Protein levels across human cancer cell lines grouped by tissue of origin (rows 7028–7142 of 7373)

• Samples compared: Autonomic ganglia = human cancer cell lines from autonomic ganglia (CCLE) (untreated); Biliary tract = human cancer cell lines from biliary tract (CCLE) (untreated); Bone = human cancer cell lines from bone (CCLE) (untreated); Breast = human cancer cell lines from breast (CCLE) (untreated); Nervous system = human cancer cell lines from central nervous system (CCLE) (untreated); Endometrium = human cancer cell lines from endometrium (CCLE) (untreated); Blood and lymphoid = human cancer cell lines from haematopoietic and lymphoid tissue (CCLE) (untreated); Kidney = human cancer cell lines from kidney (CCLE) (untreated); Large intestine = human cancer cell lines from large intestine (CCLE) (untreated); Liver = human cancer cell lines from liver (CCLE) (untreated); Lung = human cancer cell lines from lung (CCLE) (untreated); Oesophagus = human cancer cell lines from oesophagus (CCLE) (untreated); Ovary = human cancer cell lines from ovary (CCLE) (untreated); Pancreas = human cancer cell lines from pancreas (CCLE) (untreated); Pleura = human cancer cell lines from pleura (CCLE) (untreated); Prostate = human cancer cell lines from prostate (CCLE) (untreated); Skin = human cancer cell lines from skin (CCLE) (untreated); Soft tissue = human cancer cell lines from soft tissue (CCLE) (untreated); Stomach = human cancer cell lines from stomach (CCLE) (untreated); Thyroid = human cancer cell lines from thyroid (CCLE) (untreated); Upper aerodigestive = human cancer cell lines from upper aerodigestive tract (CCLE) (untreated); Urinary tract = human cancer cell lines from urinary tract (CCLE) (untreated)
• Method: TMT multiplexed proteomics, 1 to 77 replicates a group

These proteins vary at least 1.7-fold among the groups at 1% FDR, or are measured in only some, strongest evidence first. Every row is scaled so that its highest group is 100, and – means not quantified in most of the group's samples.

gene	accession	Autonomic ganglia	Biliary tract	Bone	Breast	Nervous system	Endometrium	Blood and lymphoid	Kidney	Large intestine	Liver	Lung	Oesophagus	Ovary	Pancreas	Pleura	Prostate	Skin	Soft tissue	Stomach	Thyroid	Upper aerodigestive	Urinary tract
MRE11	P49959	54	87	100	76	69	61	93	65	71	76	80	84	87	100	76	63	67	70	79	87	78	88
AGO2	Q9UKV8	43	66	46	72	52	51	65	64	76	63	58	63	60	71	78	54	57	54	81	100	69	57
PHLPP1	O60346	–	68	60	–	53	62	100	–	–	–	–	81	50	49	–	64	–	52	64	60	56	78
CDK11B	P21127	72	72	100	64	63	84	82	57	68	74	76	93	78	70	53	88	63	72	83	52	87	76
IQCB1	Q15051	–	–	78	66	67	–	100	63	84	–	72	46	82	58	–	76	77	64	70	53	63	–
MAP3K4	Q9Y6R4	49	–	60	75	70	75	86	85	70	70	65	75	55	68	62	55	73	62	87	100	77	67
MAP3K7	O43318	65	50	83	76	87	72	81	81	66	71	66	69	65	56	85	47	76	81	62	100	58	87
CMC2	Q9NRP2	72	46	70	68	59	73	88	52	78	71	82	75	57	72	48	100	78	62	66	43	78	85
DCTN4	Q9UJW0	100	67	80	67	75	62	74	87	67	63	68	52	62	67	80	71	72	82	66	77	58	68
EXOSC8	Q96B26	97	63	100	56	54	76	85	54	62	72	68	87	63	69	56	73	58	71	70	59	67	73
SCAMP2	O15127	42	90	53	79	73	69	68	77	76	67	64	94	68	88	49	58	63	56	79	87	100	70
METTL1	Q9UBP6	72	65	59	64	61	52	85	73	80	71	74	64	56	68	98	61	72	72	81	100	61	72
ERCC4	Q92889	50	57	60	61	74	65	67	57	53	58	63	60	61	58	67	45	64	61	47	100	59	56
ALG6	Q9Y672	–	–	89	90	92	70	54	72	69	74	85	86	92	97	58	76	100	84	67	55	92	99
MED27	Q6P2C8	51	100	45	51	53	49	49	41	53	52	53	55	54	52	60	51	47	59	51	67	57	57
TUBB3	Q13509	96	59	99	84	76	71	99	100	67	76	85	66	69	67	88	91	99	98	77	89	57	88
C5orf22	Q49AR2	77	100	48	73	66	81	81	66	69	64	84	60	62	52	68	67	91	73	63	47	62	69
MIEF1	Q9NQG6	72	56	81	71	70	66	92	68	92	81	77	71	75	73	–	66	100	70	79	71	79	71
LARS2	Q15031	43	97	52	78	83	89	61	60	89	89	73	71	80	79	81	82	86	100	69	83	75	71
EIF4G1	Q04637	57	72	54	74	70	55	69	85	65	61	64	77	69	64	95	65	67	70	70	100	57	63
PAIP1	Q9H074	55	66	88	84	73	84	57	85	72	75	83	67	64	57	100	80	75	71	78	82	60	70
TBRG1	Q3YBR2	61	–	51	–	67	70	100	–	–	–	–	79	–	63	50	67	–	94	–	50	–	82
MFSD11	O43934	–	–	–	75	–	–	–	62	61	51	69	52	–	–	–	–	65	100	45	–	–	–
STK25	O00506	64	53	62	82	59	59	72	96	74	67	60	56	64	76	100	71	50	78	90	81	47	50
IDH3G	P51553	52	61	66	67	80	83	58	55	78	67	71	73	61	72	57	86	83	71	70	100	89	71
MED1	Q15648	78	85	78	79	69	93	82	56	78	78	76	100	77	78	68	80	71	77	73	56	83	88
CLIP1	P30622	67	59	45	66	84	55	52	100	52	67	64	71	68	72	89	80	65	53	60	66	66	83
AAGAB	Q6PD74	67	41	57	76	67	67	100	78	81	57	74	70	57	56	70	59	76	78	63	59	52	74
GRN	P28799	85	100	42	57	89	67	49	72	55	54	64	70	65	90	93	52	62	57	61	64	88	75
RPL3	P39023	43	71	67	69	74	59	69	85	66	66	66	63	71	69	95	57	77	82	75	100	78	66
UQCRB	P14927	69	53	82	77	48	69	100	57	76	57	69	72	80	66	69	89	77	66	66	53	93	66
SLC19A1	P41440	41	92	45	79	69	84	48	66	55	69	63	92	60	65	83	100	63	53	63	44	47	76
KIF20B	Q96Q89	84	73	100	60	72	76	79	55	76	85	73	100	77	74	55	53	57	72	57	45	93	71
WDR75	Q8IWA0	52	100	52	49	54	63	54	52	59	73	63	66	65	61	84	52	56	66	61	71	60	55
KAT2B	Q92831	–	–	100	–	–	59	–	–	–	–	–	50	–	–	70	86	–	51	–	–	–	–
MRPL17	Q9NRX2	100	77	73	62	65	76	51	58	73	78	73	78	66	72	62	73	58	67	61	72	75	68
PPP2R5C	Q13362	56	100	70	83	78	63	73	49	82	57	75	80	73	68	82	61	72	60	74	98	89	80
IRAK1	P51617	78	58	51	67	70	64	76	75	71	60	67	65	57	64	100	68	58	77	53	54	43	55
LRRC59	Q96AG4	100	87	50	48	77	51	47	61	46	63	53	49	55	69	61	57	62	54	58	90	73	54
MAD2L1BP	Q15013	–	–	77	70	–	–	–	58	84	90	73	80	79	79	–	76	100	91	83	54	87	71
LTA4H	P09960	54	82	96	78	61	71	100	90	98	74	99	70	73	84	94	75	72	85	94	78	55	65
PPCS	Q9HAB8	51	53	60	90	59	61	79	71	84	66	77	59	67	67	97	71	76	67	100	86	59	63
MAGOHB	Q96A72	100	92	82	70	61	88	78	61	76	72	73	78	76	78	60	74	62	81	78	57	78	78
PTPN2	P17706	50	82	55	76	68	80	68	57	66	64	65	87	74	60	100	85	50	82	74	71	98	92
CCNL1	Q9UK58	–	89	56	72	69	73	66	67	76	82	75	80	82	82	87	65	70	63	75	74	100	80
TTF1	Q15361	73	72	68	63	68	72	63	61	69	78	67	96	68	60	78	48	79	77	69	75	100	73
NOP2	P46087	54	100	59	52	51	64	59	61	65	86	76	80	75	65	85	59	64	49	72	52	85	61
DCTN5	Q9BTE1	89	56	90	68	85	67	74	100	65	72	75	60	70	67	72	70	75	100	65	87	61	78
USP3	Q9Y6I4	57	71	64	56	53	63	64	70	74	77	64	76	60	62	80	72	53	46	74	100	74	67
RNF167	Q9H6Y7	61	86	95	74	100	75	48	74	62	65	75	71	61	79	54	87	75	74	75	62	95	56
PARN	O95453	51	100	59	66	62	88	68	73	70	69	67	93	69	73	69	54	80	72	69	65	89	65
COX4I1	P13073	67	100	51	63	63	65	58	53	68	66	66	62	64	71	55	64	61	50	63	45	72	62
ADPGK	Q9BRR6	46	75	48	59	96	71	53	96	63	78	74	74	65	67	73	62	81	84	63	89	100	90
PRMT7	Q9NVM4	79	84	77	82	74	76	97	83	79	64	79	81	64	62	100	74	97	88	51	71	63	66
DDX18	Q9NVP1	67	98	72	62	75	97	71	83	92	90	78	90	81	86	100	49	76	89	90	81	86	68
KPNA4	O00629	57	60	73	65	72	82	63	77	65	65	67	83	66	66	100	60	69	76	66	85	87	70
SDCCAG8	Q86SQ7	100	89	52	66	56	62	83	75	57	67	63	66	62	71	79	66	65	60	58	57	67	57
TOMM40	O96008	91	85	100	80	65	98	82	56	76	87	86	93	90	70	61	67	71	86	68	70	90	74
UTP23	Q9BRU9	72	57	100	62	53	67	69	55	71	65	62	94	70	64	88	55	66	52	69	76	81	64
TRIM4	Q9C037	85	85	75	73	100	55	61	84	61	63	80	68	67	77	58	84	86	63	72	77	85	65
USP25	Q9UHP3	–	–	49	56	53	53	78	79	63	51	52	57	70	54	98	79	60	49	56	100	49	48
NOL6	Q9H6R4	47	100	43	48	53	64	52	58	67	71	57	66	64	60	87	58	70	76	64	59	68	56
NUP188	Q5SRE5	52	92	71	76	100	79	61	81	74	92	82	84	80	73	84	65	75	89	72	100	99	83
FBXO38	Q6PIJ6	–	48	50	62	79	69	49	76	55	63	61	73	68	63	100	59	61	60	54	68	76	85
ISL2	Q96A47	–	–	100	–	–	–	–	–	–	–	–	–	–	–	43	–	–	–	–	–	–	–
RPLP1	P05386	52	52	86	60	53	67	100	64	67	60	65	56	60	60	60	72	66	58	66	47	69	70
ZWILCH	Q9H900	60	72	74	76	71	51	100	96	82	80	71	76	62	53	51	72	78	87	73	86	54	75
GFOD1	Q9NXC2	–	–	53	88	53	45	75	–	79	–	69	93	79	–	68	49	–	45	100	60	92	–
RPS24	P62847	43	48	78	58	75	49	60	75	64	64	63	59	64	55	88	53	72	82	67	100	69	57
PAFAH1B1	P43034	44	77	55	65	75	54	71	82	70	60	71	63	65	61	80	54	87	77	71	100	72	63
CA1	P00915	83	100	54	61	75	63	86	81	68	73	61	76	66	65	55	64	70	59	63	64	78	65
CDK16	Q00536	100	76	77	86	77	85	58	91	81	79	73	59	85	72	88	55	82	86	76	98	61	65
MTCH2	Q9Y6C9	61	90	59	75	82	60	55	71	73	79	75	71	80	82	83	55	79	75	87	100	77	71
RRAGD	Q9NQL2	44	48	59	65	76	53	63	73	52	48	56	48	63	52	100	56	69	51	61	61	61	67
TXLNG	Q9NUQ3	100	45	66	78	62	80	92	70	83	68	74	63	62	66	79	74	72	78	61	72	58	67
JADE3	Q92613	74	69	79	72	46	100	71	54	69	86	64	63	69	60	49	76	58	46	84	51	79	76
NOL10	Q9BSC4	54	93	64	54	51	56	58	52	63	80	66	72	67	59	100	49	65	65	66	71	72	50
ARMH3	Q5T2E6	49	67	61	77	67	62	64	100	73	72	67	63	60	80	86	66	70	80	89	92	72	57
MDN1	Q9NU22	64	94	83	65	80	83	73	62	76	100	84	83	75	71	85	52	80	93	72	95	83	63
RPL30	P62888	44	81	52	68	77	56	61	79	70	70	69	61	66	68	95	61	76	82	74	100	84	68
CSNK1D	P48730	–	57	74	90	88	77	60	76	81	67	68	84	80	81	100	88	73	73	87	52	93	82
AKIRIN2	Q53H80	100	59	94	57	68	77	88	56	56	72	69	79	72	71	61	57	–	71	62	61	83	80
PDS5B	Q9NTI5	50	90	100	86	76	64	65	59	83	72	68	79	80	75	61	59	71	89	77	79	89	93
DNM1L	O00429	46	45	43	59	50	50	64	77	66	52	58	51	56	51	100	43	64	53	56	77	47	58
SETX	Q7Z333	54	67	64	67	70	67	68	52	67	68	67	73	76	73	71	63	73	68	67	62	100	72
PRKAA1	Q13131	59	66	56	65	74	53	69	87	80	79	65	49	65	62	100	60	68	60	73	88	56	63
RPL10	P27635	45	61	66	65	66	46	73	76	63	66	65	59	68	62	75	55	69	80	72	100	75	57
LRRC8D	Q7L1W4	–	80	48	58	60	58	56	58	50	59	65	80	87	51	80	45	55	55	65	100	83	83
TRRAP	Q9Y4A5	50	100	71	72	90	85	65	72	86	90	83	86	91	88	66	71	75	83	83	81	86	82
SDHB	P21912	95	61	80	68	58	91	99	56	71	52	81	69	81	79	48	95	79	55	63	55	100	72
RTN4IP1	Q8WWV3	74	99	79	68	71	80	54	65	66	78	79	100	61	67	64	56	64	72	61	47	88	66
CEP192	Q8TEP8	67	57	100	83	67	90	99	64	85	88	85	99	86	90	65	79	73	81	92	54	77	80
MRPS11	P82912	94	79	66	67	54	69	50	53	71	76	70	73	66	68	79	90	73	76	61	80	100	61
PSMB7	Q99436	100	55	70	73	71	76	99	65	70	67	81	74	77	67	67	84	79	83	65	80	64	74
PDCD7	Q8N8D1	90	–	76	66	62	55	100	65	65	73	66	82	79	69	43	78	67	68	67	–	74	81
CS	O75390	54	100	69	60	60	70	51	69	67	71	69	71	74	65	63	87	60	62	66	55	81	63
BCLAF1	Q9NYF8	56	60	97	75	60	100	84	57	80	74	73	94	69	72	63	84	69	69	69	54	88	80
CPOX	P36551	91	79	51	47	65	87	68	69	63	56	66	75	54	57	66	79	100	62	58	65	76	72
SMC4	Q9NTJ3	51	52	76	68	70	64	83	60	64	67	69	75	61	64	78	54	69	77	72	100	68	78
RAB24	Q969Q5	73	63	79	80	96	76	69	80	67	86	75	57	85	80	88	89	100	88	86	94	65	65
CHST10	O43529	–	–	58	–	–	–	–	–	–	–	–	–	–	–	55	–	–	100	–	–	–	–
TBCD	Q9BTW9	67	76	61	84	79	60	68	78	71	66	66	46	72	70	84	63	80	73	67	100	49	61
EIF3D	O15371	54	92	59	73	80	58	76	100	72	78	71	75	73	75	85	58	79	85	80	99	77	67
DMAP1	Q9NPF5	100	75	100	76	76	83	75	70	72	78	76	85	83	72	54	65	62	67	75	80	78	82
POLE	Q07864	49	62	83	81	68	79	98	57	79	68	82	85	75	76	71	85	76	100	64	45	83	85
DHX32	Q7L7V1	–	62	53	77	92	71	64	99	100	83	69	71	58	94	62	78	75	71	73	94	78	57
EXOSC4	Q9NPD3	96	60	100	64	55	84	91	62	70	78	76	95	73	70	68	79	65	85	82	72	89	79
TGIF1	Q15583	–	72	83	69	63	90	58	75	79	85	75	88	76	81	53	71	58	97	86	100	70	96
USP1	O94782	51	47	100	64	69	79	64	55	55	69	64	85	82	60	48	51	60	68	50	49	52	90
PSIP1	O75475	51	45	100	51	48	79	72	46	51	46	61	53	67	48	54	64	48	65	54	56	55	76
TMEM209	Q96SK2	60	100	61	61	70	70	48	62	61	69	64	66	63	68	53	59	61	65	61	65	80	66
LUC7L3	O95232	70	100	83	71	64	88	89	63	76	81	80	86	78	82	61	91	78	72	72	52	81	80
APOO	Q9BUR5	77	70	79	70	85	78	56	60	71	75	91	61	72	73	81	86	100	70	64	65	73	56
CBX6	O95503	–	–	66	51	72	76	48	62	52	–	69	91	67	87	63	79	86	83	61	100	81	80
NFU1	Q9UMS0	62	100	78	56	92	87	66	63	67	81	84	78	86	87	58	87	64	88	48	47	71	61